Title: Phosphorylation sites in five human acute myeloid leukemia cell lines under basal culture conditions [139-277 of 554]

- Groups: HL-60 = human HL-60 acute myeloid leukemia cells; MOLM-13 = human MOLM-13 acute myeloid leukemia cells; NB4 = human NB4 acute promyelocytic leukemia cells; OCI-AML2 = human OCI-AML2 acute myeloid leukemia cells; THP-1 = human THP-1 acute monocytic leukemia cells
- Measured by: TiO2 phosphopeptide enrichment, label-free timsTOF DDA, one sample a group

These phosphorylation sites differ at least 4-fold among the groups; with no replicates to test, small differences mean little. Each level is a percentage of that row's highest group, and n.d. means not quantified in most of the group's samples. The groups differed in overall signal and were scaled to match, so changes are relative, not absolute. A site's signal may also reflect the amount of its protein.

- NCBP1 T21 [Q09161] — HL-60 = 100, MOLM-13 = 34, NB4 = 17, OCI-AML2 = 30, THP-1 = 15
- SRRM1 S781 [Q8IYB3] — HL-60 = 100, MOLM-13 = 9, NB4 = 64, OCI-AML2 = n.d., THP-1 = 68
- PTGES3 S151 [Q15185] — HL-60 = 100, MOLM-13 = 49, NB4 = 48, OCI-AML2 = 14, THP-1 = n.d.
- LAT2 S135 [Q9GZY6] — HL-60 = 32, MOLM-13 = 38, NB4 = 18, OCI-AML2 = 100, THP-1 = 26
- PRKAR2A S78 and/or S80 [P13861] — HL-60 = 10, MOLM-13 = 25, NB4 = 17, OCI-AML2 = n.d., THP-1 = 100
- EIF3C S9 [Q99613] — HL-60 = n.d., MOLM-13 = n.d., NB4 = 15, OCI-AML2 = n.d., THP-1 = 100
- NUCKS1 S181 [Q9H1E3] — HL-60 = 36, MOLM-13 = n.d., NB4 = n.d., OCI-AML2 = 100, THP-1 = 13
- ZMYM4 S122 [Q5VZL5] — HL-60 = 22, MOLM-13 = 21, NB4 = 15, OCI-AML2 = 100, THP-1 = 33
- HNRNPD S82 [Q14103] — HL-60 = n.d., MOLM-13 = 4, NB4 = 54, OCI-AML2 = n.d., THP-1 = 100
- HSP90AB1 S226 [P08238] — HL-60 = n.d., MOLM-13 = 8, NB4 = 15, OCI-AML2 = 7, THP-1 = 100
- DNAJC5 S10 [Q9H3Z4] — HL-60 = 36, MOLM-13 = 100, NB4 = 34, OCI-AML2 = 31, THP-1 = 17
- DFFA S315 [O00273] — HL-60 = 79, MOLM-13 = 21, NB4 = n.d., OCI-AML2 = 100, THP-1 = 50
- PDCD4 T93 [Q53EL6] — HL-60 = n.d., MOLM-13 = n.d., NB4 = n.d., OCI-AML2 = 100, THP-1 = 23
- SMARCA4 S1452 [P51532] — HL-60 = 74, MOLM-13 = 67, NB4 = 22, OCI-AML2 = 33, THP-1 = 100
- SAMSN1 S90 [Q9NSI8] — HL-60 = 26, MOLM-13 = 100, NB4 = 15, OCI-AML2 = 21, THP-1 = n.d.
- IRF2BP2 S457 [Q7Z5L9] — HL-60 = 28, MOLM-13 = 65, NB4 = 92, OCI-AML2 = 100, THP-1 = 13
- SPAG9 S733 [O60271] — HL-60 = 70, MOLM-13 = 100, NB4 = 21, OCI-AML2 = 6, THP-1 = 5
- SRRM2 S1320 [Q9UQ35] — HL-60 = 91, MOLM-13 = 100, NB4 = 59, OCI-AML2 = 24, THP-1 = 2
- EIF2B5 S544 [Q13144] — HL-60 = 100, MOLM-13 = 24, NB4 = 12, OCI-AML2 = 2, THP-1 = n.d.
- SRSF2 S206 [Q01130] — HL-60 = 79, MOLM-13 = 44, NB4 = 100, OCI-AML2 = n.d., THP-1 = 9
- SRRM1 S738 [Q8IYB3] — HL-60 = 8, MOLM-13 = 10, NB4 = n.d., OCI-AML2 = 35, THP-1 = 100
- SRRM1 S740 [Q8IYB3] — HL-60 = 8, MOLM-13 = 18, NB4 = n.d., OCI-AML2 = 27, THP-1 = 100
- SRSF3 S138 and/or S140 [P84103] — HL-60 = n.d., MOLM-13 = 21, NB4 = 100, OCI-AML2 = n.d., THP-1 = n.d.
- ABL2 S631 [P42684] — HL-60 = 59, MOLM-13 = n.d., NB4 = 24, OCI-AML2 = 100, THP-1 = n.d.
- SRRM2 S2692 [Q9UQ35] — HL-60 = 36, MOLM-13 = 44, NB4 = 18, OCI-AML2 = 18, THP-1 = 100
- SRRM2 S2694 [Q9UQ35] — HL-60 = 36, MOLM-13 = 43, NB4 = 19, OCI-AML2 = 18, THP-1 = 100
- TOP2A S1106 [P11388] — HL-60 = 20, MOLM-13 = 41, NB4 = 100, OCI-AML2 = 46, THP-1 = n.d.
- PDS5B S1283 [Q9NTI5] — HL-60 = 55, MOLM-13 = 100, NB4 = 77, OCI-AML2 = 25, THP-1 = 12
- UBE2J1 S266 [Q9Y385] — HL-60 = 42, MOLM-13 = 100, NB4 = 13, OCI-AML2 = 90, THP-1 = 100
- SRRM1 S874 [Q8IYB3] — HL-60 = 100, MOLM-13 = 22, NB4 = 65, OCI-AML2 = 41, THP-1 = 76
- CTR9 S1021 [Q6PD62] — HL-60 = 11, MOLM-13 = 6, NB4 = 21, OCI-AML2 = 100, THP-1 = 35
- BACC1 S96 [Q8IXM2] — HL-60 = 53, MOLM-13 = 100, NB4 = 64, OCI-AML2 = 81, THP-1 = 22
- SSB S92 [P05455] — HL-60 = 21, MOLM-13 = 22, NB4 = 100, OCI-AML2 = n.d., THP-1 = n.d.
- CTR9 S1020 [Q6PD62] — HL-60 = 11, MOLM-13 = 6, NB4 = 14, OCI-AML2 = 100, THP-1 = 17
- RBM12B S254 [Q8IXT5] — HL-60 = 19, MOLM-13 = 67, NB4 = 100, OCI-AML2 = 12, THP-1 = 81
- RBM12B S250 [Q8IXT5] — HL-60 = 19, MOLM-13 = 67, NB4 = 100, OCI-AML2 = 12, THP-1 = 80
- NUCKS1 S204 [Q9H1E3] — HL-60 = n.d., MOLM-13 = 10, NB4 = n.d., OCI-AML2 = n.d., THP-1 = 100
- ZMYND8 S486 [Q9ULU4] — HL-60 = 14, MOLM-13 = 20, NB4 = 36, OCI-AML2 = 19, THP-1 = 100
- SRSF6 S303 [Q13247] — HL-60 = 21, MOLM-13 = 92, NB4 = 12, OCI-AML2 = 72, THP-1 = 100
- NUCKS1 T202 [Q9H1E3] — HL-60 = n.d., MOLM-13 = 10, NB4 = n.d., OCI-AML2 = n.d., THP-1 = 100
- CCDC86 S58 [Q9H6F5] — HL-60 = 100, MOLM-13 = 71, NB4 = 79, OCI-AML2 = 44, THP-1 = 20
- PDS5A S1305 [Q29RF7] — HL-60 = 18, MOLM-13 = n.d., NB4 = n.d., OCI-AML2 = 100, THP-1 = n.d.
- SNIP1 S52 [Q8TAD8] — HL-60 = n.d., MOLM-13 = 4, NB4 = 68, OCI-AML2 = 5, THP-1 = 100
- TLE3 S286 [Q04726] — HL-60 = 14, MOLM-13 = 100, NB4 = 35, OCI-AML2 = n.d., THP-1 = n.d.
- PTPN6 S557 [P29350] — HL-60 = 15, MOLM-13 = 100, NB4 = 19, OCI-AML2 = 77, THP-1 = 7
- HDGF S165 [P51858] — HL-60 = 69, MOLM-13 = 82, NB4 = 2, OCI-AML2 = 57, THP-1 = 100
- ZC3H18 S613 [Q86VM9] — HL-60 = 97, MOLM-13 = 15, NB4 = 72, OCI-AML2 = 43, THP-1 = 100
- DENND4A S1015 [Q7Z401] — HL-60 = 26, MOLM-13 = 44, NB4 = 20, OCI-AML2 = 100, THP-1 = 31
- DDX18 S86 [Q9NVP1] — HL-60 = 100, MOLM-13 = 18, NB4 = 15, OCI-AML2 = 4, THP-1 = 16
- SAMHD1 T21 [Q9Y3Z3] — HL-60 = n.d., MOLM-13 = 22, NB4 = 10, OCI-AML2 = n.d., THP-1 = 100
- EIF4G1 S1185 [Q04637] — HL-60 = 24, MOLM-13 = 74, NB4 = 57, OCI-AML2 = 100, THP-1 = 56
- NCOR2 S149 and/or S152 [Q9Y618] — HL-60 = 24, MOLM-13 = 56, NB4 = 55, OCI-AML2 = n.d., THP-1 = 100
- BCLAF1 S300 [Q9NYF8] — HL-60 = 86, MOLM-13 = 33, NB4 = n.d., OCI-AML2 = 21, THP-1 = 100
- PCYT1A S343 [P49585] — HL-60 = n.d., MOLM-13 = n.d., NB4 = 10, OCI-AML2 = 100, THP-1 = n.d.
- PATL1 S179 [Q86TB9] — HL-60 = n.d., MOLM-13 = n.d., NB4 = n.d., OCI-AML2 = 100, THP-1 = 11
- CCDC9 S80 [Q9Y3X0] — HL-60 = n.d., MOLM-13 = 8, NB4 = 100, OCI-AML2 = n.d., THP-1 = 5
- PABIR1 S37 [Q96E09] — HL-60 = 100, MOLM-13 = 21, NB4 = 6, OCI-AML2 = n.d., THP-1 = n.d.
- WNK1 S2012 [Q9H4A3] — HL-60 = 100, MOLM-13 = 17, NB4 = 25, OCI-AML2 = 41, THP-1 = n.d.
- RBM23 S149 [Q86U06] — HL-60 = 23, MOLM-13 = n.d., NB4 = n.d., OCI-AML2 = n.d., THP-1 = 100
- SRRM1 S713 [Q8IYB3] — HL-60 = 7, MOLM-13 = 18, NB4 = n.d., OCI-AML2 = n.d., THP-1 = 100
- MEPCE S60 [Q7L2J0] — HL-60 = 33, MOLM-13 = 44, NB4 = 43, OCI-AML2 = 100, THP-1 = 23
- FIP1L1 S492 [Q6UN15] — HL-60 = 100, MOLM-13 = 11, NB4 = 22, OCI-AML2 = n.d., THP-1 = n.d.
- RALBP1 S29 [Q15311] — HL-60 = 100, MOLM-13 = 4, NB4 = 11, OCI-AML2 = 53, THP-1 = 40
- GTF2F1 S224 [P35269] — HL-60 = 6, MOLM-13 = 100, NB4 = 4, OCI-AML2 = n.d., THP-1 = n.d.
- SLTM S289 [Q9NWH9] — HL-60 = 21, MOLM-13 = 22, NB4 = 27, OCI-AML2 = n.d., THP-1 = 100
- ZC3H13 S877 [Q5T200] — HL-60 = 11, MOLM-13 = 30, NB4 = 19, OCI-AML2 = 100, THP-1 = 28
- TRIM25 S100 [Q14258] — HL-60 = 70, MOLM-13 = 100, NB4 = 10, OCI-AML2 = 45, THP-1 = n.d.
- H1-3 T18 [P16402] — HL-60 = 36, MOLM-13 = 11, NB4 = 100, OCI-AML2 = n.d., THP-1 = 74
- LMNB1/LMNB2 S391 [P20700] — HL-60 = n.d., MOLM-13 = 100, NB4 = n.d., OCI-AML2 = 66, THP-1 = 20
- LMNB1/LMNB2 S393 [P20700] — HL-60 = n.d., MOLM-13 = 100, NB4 = n.d., OCI-AML2 = 44, THP-1 = 20
- MDC1 S495 [Q14676] — HL-60 = 16, MOLM-13 = n.d., NB4 = 100, OCI-AML2 = n.d., THP-1 = n.d.
- EIF5B S214 [O60841] — HL-60 = 56, MOLM-13 = 100, NB4 = 52, OCI-AML2 = 19, THP-1 = 37
- ZFP36L2 S57 [P47974] — HL-60 = 66, MOLM-13 = 93, NB4 = 46, OCI-AML2 = 100, THP-1 = 12
- GPALPP1 S105 [Q8IXQ4] — HL-60 = 100, MOLM-13 = 12, NB4 = 85, OCI-AML2 = 55, THP-1 = 64
- GTF2I S823 [P78347] — HL-60 = 100, MOLM-13 = 6, NB4 = 1, OCI-AML2 = 4, THP-1 = 35
- SRRT S67 [Q9BXP5] — HL-60 = n.d., MOLM-13 = 19, NB4 = 100, OCI-AML2 = 94, THP-1 = 15
- RAB44 S115 [Q7Z6P3] — HL-60 = 11, MOLM-13 = 100, NB4 = n.d., OCI-AML2 = 43, THP-1 = 5
- IWS1 S263 [Q96ST2] — HL-60 = 100, MOLM-13 = 17, NB4 = 49, OCI-AML2 = n.d., THP-1 = 36
- USP24 S1141 [Q9UPU5] — HL-60 = 100, MOLM-13 = 19, NB4 = 52, OCI-AML2 = n.d., THP-1 = n.d.
- DPYSL2 T514 [Q16555] — HL-60 = n.d., MOLM-13 = 21, NB4 = n.d., OCI-AML2 = 100, THP-1 = 39
- DPYSL2 S522 [Q16555] — HL-60 = n.d., MOLM-13 = 7, NB4 = 7, OCI-AML2 = 100, THP-1 = 10
- NUFIP2 S230 [Q7Z417] — HL-60 = 100, MOLM-13 = 39, NB4 = 9, OCI-AML2 = 96, THP-1 = 33
- PPP1R11 S73 [O60927] — HL-60 = 22, MOLM-13 = 21, NB4 = 11, OCI-AML2 = 100, THP-1 = n.d.
- SSB S94 [P05455] — HL-60 = n.d., MOLM-13 = 4, NB4 = 100, OCI-AML2 = n.d., THP-1 = n.d.
- G3BP2 T227 [Q9UN86] — HL-60 = 47, MOLM-13 = n.d., NB4 = 38, OCI-AML2 = 13, THP-1 = 100
- IRF2BP2 S460 [Q7Z5L9] — HL-60 = 29, MOLM-13 = 100, NB4 = 43, OCI-AML2 = 15, THP-1 = 16
- ARHGEF2 T945 [Q92974] — HL-60 = 13, MOLM-13 = n.d., NB4 = n.d., OCI-AML2 = n.d., THP-1 = 100
- TPD52L2 S161 [O43399] — HL-60 = 100, MOLM-13 = n.d., NB4 = n.d., OCI-AML2 = 12, THP-1 = n.d.
- SUB1 S10 [P53999] — HL-60 = 59, MOLM-13 = n.d., NB4 = 23, OCI-AML2 = 100, THP-1 = 20
- EIF4EBP1 T70 [Q13541] — HL-60 = n.d., MOLM-13 = 100, NB4 = 8, OCI-AML2 = n.d., THP-1 = 23
- TOP2B S1466 [Q02880] — HL-60 = 22, MOLM-13 = 100, NB4 = 91, OCI-AML2 = 43, THP-1 = 32
- CHAMP1 S214 [Q96JM3] — HL-60 = 79, MOLM-13 = 24, NB4 = 100, OCI-AML2 = n.d., THP-1 = n.d.
- PPIG S397 [Q13427] — HL-60 = 100, MOLM-13 = 38, NB4 = 24, OCI-AML2 = 7, THP-1 = n.d.
- SRRM1 S607 [Q8IYB3] — HL-60 = 6, MOLM-13 = 18, NB4 = n.d., OCI-AML2 = n.d., THP-1 = 100
- SRRM1 S605 [Q8IYB3] — HL-60 = 6, MOLM-13 = 18, NB4 = n.d., OCI-AML2 = n.d., THP-1 = 100
- CLINT1 S299 [Q14677] — HL-60 = 17, MOLM-13 = 25, NB4 = 61, OCI-AML2 = n.d., THP-1 = 100
- SRRM1 S754 [Q8IYB3] — HL-60 = 14, MOLM-13 = 7, NB4 = 38, OCI-AML2 = 5, THP-1 = 100
- NIBAN2 S692 [Q96TA1] — HL-60 = n.d., MOLM-13 = 100, NB4 = 19, OCI-AML2 = n.d., THP-1 = n.d.
- BCLAF1 S268 [Q9NYF8] — HL-60 = 40, MOLM-13 = 24, NB4 = 100, OCI-AML2 = 7, THP-1 = 19
- SERBP1 S221 [Q8NC51] — HL-60 = n.d., MOLM-13 = n.d., NB4 = 100, OCI-AML2 = 24, THP-1 = n.d.
- ADSL S9 [P30566] — HL-60 = 100, MOLM-13 = 43, NB4 = 51, OCI-AML2 = 80, THP-1 = 7
- SRRM1 S715 [Q8IYB3] — HL-60 = 9, MOLM-13 = n.d., NB4 = n.d., OCI-AML2 = n.d., THP-1 = 100
- CANX S564 [P27824] — HL-60 = 21, MOLM-13 = 37, NB4 = n.d., OCI-AML2 = n.d., THP-1 = 100
- LCP2 S207 [Q13094] — HL-60 = 13, MOLM-13 = 27, NB4 = 13, OCI-AML2 = 26, THP-1 = 100
- PRPF38B S320 [Q5VTL8] — HL-60 = n.d., MOLM-13 = n.d., NB4 = 100, OCI-AML2 = n.d., THP-1 = 25
- RBM25 S677 [P49756] — HL-60 = 7, MOLM-13 = 26, NB4 = n.d., OCI-AML2 = 38, THP-1 = 100
- SAMHD1 S18 [Q9Y3Z3] — HL-60 = n.d., MOLM-13 = 6, NB4 = n.d., OCI-AML2 = n.d., THP-1 = 100
- PSMF1 S153 [Q92530] — HL-60 = 100, MOLM-13 = 81, NB4 = n.d., OCI-AML2 = 11, THP-1 = n.d.
- TOR1AIP1 S157 [Q5JTV8] — HL-60 = 25, MOLM-13 = n.d., NB4 = 13, OCI-AML2 = 100, THP-1 = 17
- ATXN2L S111 [Q8WWM7] — HL-60 = 74, MOLM-13 = n.d., NB4 = 17, OCI-AML2 = 100, THP-1 = n.d.
- SRRT S74 [Q9BXP5] — HL-60 = 8, MOLM-13 = 12, NB4 = 98, OCI-AML2 = 100, THP-1 = 7
- GSDMD S181 [P57764] — HL-60 = 14, MOLM-13 = 39, NB4 = 7, OCI-AML2 = 100, THP-1 = n.d.
- PPP6R1 S531 [Q9UPN7] — HL-60 = 100, MOLM-13 = 14, NB4 = 36, OCI-AML2 = n.d., THP-1 = 35
- AHCTF1 S1160 [Q8WYP5] — HL-60 = 100, MOLM-13 = n.d., NB4 = 45, OCI-AML2 = 79, THP-1 = 12
- H1-5 T4 [P16401] — HL-60 = n.d., MOLM-13 = 57, NB4 = 100, OCI-AML2 = 18, THP-1 = 15
- RBM15B S265 and/or S267 [Q8NDT2] — HL-60 = n.d., MOLM-13 = 16, NB4 = 41, OCI-AML2 = 100, THP-1 = 65
- SON S2011 [P18583] — HL-60 = 18, MOLM-13 = 12, NB4 = 1, OCI-AML2 = 10, THP-1 = 100
- SON S2013 [P18583] — HL-60 = 18, MOLM-13 = 12, NB4 = 48, OCI-AML2 = 10, THP-1 = 100
- SRRM1 S749 [Q8IYB3] — HL-60 = n.d., MOLM-13 = n.d., NB4 = 22, OCI-AML2 = n.d., THP-1 = 100
- ZC3H18 S607 [Q86VM9] — HL-60 = 100, MOLM-13 = 22, NB4 = n.d., OCI-AML2 = 71, THP-1 = n.d.
- TOR1AIP1 S156 [Q5JTV8] — HL-60 = 70, MOLM-13 = n.d., NB4 = 25, OCI-AML2 = 100, THP-1 = 19
- SRRM2 T866 [Q9UQ35] — HL-60 = 66, MOLM-13 = 97, NB4 = 100, OCI-AML2 = n.d., THP-1 = 8
- TCOF1 S484 [Q13428] — HL-60 = 100, MOLM-13 = 11, NB4 = 30, OCI-AML2 = 4, THP-1 = 7
- IRF2BP2 S360 [Q7Z5L9] — HL-60 = 24, MOLM-13 = 40, NB4 = 6, OCI-AML2 = 12, THP-1 = 100
- ARHGEF6 S684 [Q15052] — HL-60 = 100, MOLM-13 = 65, NB4 = 41, OCI-AML2 = 22, THP-1 = n.d.
- IWS1 S248 [Q96ST2] — HL-60 = 100, MOLM-13 = n.d., NB4 = 13, OCI-AML2 = n.d., THP-1 = n.d.
- CEP170 S1529 [Q5SW79] — HL-60 = 32, MOLM-13 = 43, NB4 = 11, OCI-AML2 = 100, THP-1 = 49
- GIT1 S596 [Q9Y2X7] — HL-60 = 11, MOLM-13 = 32, NB4 = 9, OCI-AML2 = 100, THP-1 = n.d.
- MYC S77 [P01106] — HL-60 = 49, MOLM-13 = 98, NB4 = n.d., OCI-AML2 = 100, THP-1 = 8
- ABCF1 S228 [Q8NE71] — HL-60 = n.d., MOLM-13 = 100, NB4 = 7, OCI-AML2 = n.d., THP-1 = n.d.
- SRRM1 S694 [Q8IYB3] — HL-60 = 25, MOLM-13 = 45, NB4 = 100, OCI-AML2 = n.d., THP-1 = 76
- GNL1 S51 [P36915] — HL-60 = 100, MOLM-13 = 57, NB4 = 92, OCI-AML2 = 21, THP-1 = 52
- PRPF38A S209 [Q8NAV1] — HL-60 = 100, MOLM-13 = 18, NB4 = 4, OCI-AML2 = n.d., THP-1 = 11
- RPS6KA1 S363 [Q15418] — HL-60 = 79, MOLM-13 = 100, NB4 = 74, OCI-AML2 = 81, THP-1 = 24
- MYO9B S1405 [Q13459] — HL-60 = 100, MOLM-13 = 27, NB4 = 11, OCI-AML2 = 16, THP-1 = 24
- MYC T73 [P01106] — HL-60 = 50, MOLM-13 = 100, NB4 = n.d., OCI-AML2 = 94, THP-1 = 8
- NBN S432 [O60934] — HL-60 = 61, MOLM-13 = 20, NB4 = 100, OCI-AML2 = 65, THP-1 = 23
- PPAN S359 [Q9NQ55] — HL-60 = 18, MOLM-13 = 100, NB4 = 25, OCI-AML2 = 9, THP-1 = n.d.
- SSRP1 S672 [Q08945] — HL-60 = 9, MOLM-13 = 19, NB4 = 100, OCI-AML2 = 38, THP-1 = n.d.